Proteome of Arabidopsis thaliana rosette leaves before and after trichome removal, and of isolated leaf trichomes

Arabidopsis thaliana Col-0 plants were grown for six weeks through a perforated plate and cut at the base. Trichomes were then detached by gentle stirring with glass beads in an EGTA-containing buffer, which weakens their attachment to the leaf, and collected by filtration. Half of each collected trichome sample was further cleaned by sucrose density gradient centrifugation, in which the dense trichomes pellet while leaf debris stays at upper interfaces. Leaves sampled before and after trichome release serve as references; Arabidopsis leaf trichomes are large, branched, single-celled, non-glandular epidermal hairs with thick cell walls.

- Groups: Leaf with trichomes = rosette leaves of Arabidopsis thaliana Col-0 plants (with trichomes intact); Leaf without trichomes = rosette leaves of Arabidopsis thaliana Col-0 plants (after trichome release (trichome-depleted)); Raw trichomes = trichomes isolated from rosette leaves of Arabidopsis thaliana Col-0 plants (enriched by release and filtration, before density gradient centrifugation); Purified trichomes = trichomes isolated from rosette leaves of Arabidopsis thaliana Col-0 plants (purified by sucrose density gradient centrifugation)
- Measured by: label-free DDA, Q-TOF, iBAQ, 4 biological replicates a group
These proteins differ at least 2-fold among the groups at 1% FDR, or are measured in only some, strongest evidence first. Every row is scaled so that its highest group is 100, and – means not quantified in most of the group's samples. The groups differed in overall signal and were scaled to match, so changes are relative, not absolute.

Gene	Protein	Leaf with trichomes	Leaf without trichomes	Raw trichomes	Purified trichomes
psbB	Photosystem II CP47 reaction center protein	99	100	3	1
rbcL	Ribulose bisphosphate carboxylase large chain	88	100	4	3
petA	Cytochrome f	100	52	4	3
GAPB	Glyceraldehyde-3-phosphate dehydrogenase GAPB, chloroplastic	60	100	3	3
psaD1/PSAD2	Photosystem I reaction center subunit II-1, chloroplastic	100	40	2	2
RCA	Ribulose bisphosphate carboxylase/oxygenase activase, chloroplastic	100	85	4	4
CYCLASE1/CYCLASE3	Cyclase-like protein 1	5	9	100	96
CPN60A1	Chaperonin 60 subunit alpha 1, chloroplastic	82	100	14	3
At4g25900	glucose-6-phosphate 1-epimerase	8	6	100	80
At1g33600	Leucine-rich repeat (LRR) family protein	12	5	100	84
PRXQ	Peroxiredoxin Q, chloroplastic	90	100	6	10
TUFA	Elongation factor Tu, chloroplastic	100	92	7	7
TGG1	Myrosinase 1	49	100	7	6
RABC1	Ras-related protein RABC1	4	19	100	90
At1g64330	At1g64330	5	7	100	39
PLAT1	PLAT domain-containing protein 1	15	4	74	100
PSBQ2	Oxygen-evolving enhancer protein 3-2, chloroplastic	100	39	5	3
ASPG1	Protein ASPARTIC PROTEASE IN GUARD CELL 1	9	7	71	100
At3g47520	Malate dehydrogenase, chloroplastic	71	100	14	9
ALPHAC-AD/ALPHA-ADR	AP-2 complex subunit alpha-2	23	10	100	88
GAMMACA2	Gamma carbonic anhydrase 2, mitochondrial	8	8	98	100
PER31	Peroxidase 31	14	14	100	93
RPI3	Probable ribose-5-phosphate isomerase 3, chloroplastic	98	100	15	12
GGT1	Glutathione hydrolase 1	13	17	100	45
NHL3	NDR1/HIN1-like protein 3	4	6	100	66
VHA-a2	V-type proton ATPase subunit a2	10	10	79	100
CAT3	Catalase-3	59	100	16	7
PSBS	Photosystem II 22 kDa protein, chloroplastic	60	100	14	9
PSBQ1	Oxygen-evolving enhancer protein 3-1, chloroplastic	100	94	16	21
At3g02880	Probable inactive receptor kinase At3g02880	22	14	100	100
RD21A	Cysteine proteinase RD21A	100	5	43	44
VHA-E1	V-type proton ATPase subunit E1	16	17	100	77
At2g20420	Succinate--CoA ligase [ADP-forming] subunit beta, mitochondrial	17	15	100	72
VHA-a3	V-type proton ATPase subunit a3	20	14	39	100
DRP2B	Dynamin-2B	24	32	44	100
MRH10.13	HAD superfamily, subfamily IIIB acid phosphatase	24	11	80	100
PDIL5-2	Protein disulfide-isomerase 5-2	18	45	98	100
UGP2	UTP--glucose-1-phosphate uridylyltransferase 2	100	99	47	19
RABA2C/RABA2B	Ras-related protein RABA2c	27	32	100	91
DTC	Mitochondrial dicarboxylate/tricarboxylate transporter DTC	19	31	92	100
At5g42570	Endoplasmic reticulum transmembrane protein	16	22	100	77
ENO2	Bifunctional enolase 2/transcriptional activator	83	100	25	30
ALAAT1	Alanine aminotransferase 1, mitochondrial	22	33	100	70
TIF3A1	Eukaryotic translation initiation factor 3 subunit A	100	57	26	64
VLN2	Villin-2	29	28	100	96
GSTF2	Glutathione S-transferase F2	80	100	26	22
At3g26720	Alpha-mannosidase At3g26720	19	35	71	100
HSP70-17	Heat shock 70 kDa protein 17	25	88	91	100
ACO2	Aconitate hydratase 2, mitochondrial	78	100	27	23
At4g34450	Coatomer subunit gamma	26	35	100	61
FLA2	Fasciclin-like arabinogalactan protein 2	51	25	80	100
HSP70-3	Heat shock 70 kDa protein 3	72	100	33	28
At2g21390	Coatomer subunit alpha-2	32	36	92	100
MTHFR1	Methylenetetrahydrofolate reductase (NADH) 1	36	26	100	46
GSTF8	Glutathione S-transferase F8, chloroplastic	88	100	57	30
PME3	Pectinesterase/pectinesterase inhibitor 3	31	31	100	85
VHA-A	V-type proton ATPase catalytic subunit A	46	34	86	100
GRF4	14-3-3-like protein GF14 phi	29	55	100	84
TCTP1	Translationally-controlled tumor protein 1	77	100	75	29
PGK3	Phosphoglycerate kinase 3, cytosolic	100	85	52	36
LEA26	At2g44060	36	47	100	85
KPNB1	Importin subunit beta-1	46	43	100	90

Core photosynthetic proteins such as photosystem II CP47, the Rubisco large chain, cytochrome f and PSAD peak in leaf samples and drop to a few percent of that level in both trichome fractions, consistent with trichomes being non-photosynthetic epidermal cells. The trichome fractions are instead relatively rich in membrane-trafficking, cytoskeletal and wall-related proteins, including RABC1, AP-2 subunit alpha-2, V-ATPase subunit a2, peroxidase 31 and villin-2. Because trichomes were released by prolonged agitation in buffer, some soluble trichome content may have been lost, and the unpurified trichome fraction still carries leaf debris. The four replicates per group come from four isolations drawn from only two independent seedling batches, each pooling many plants.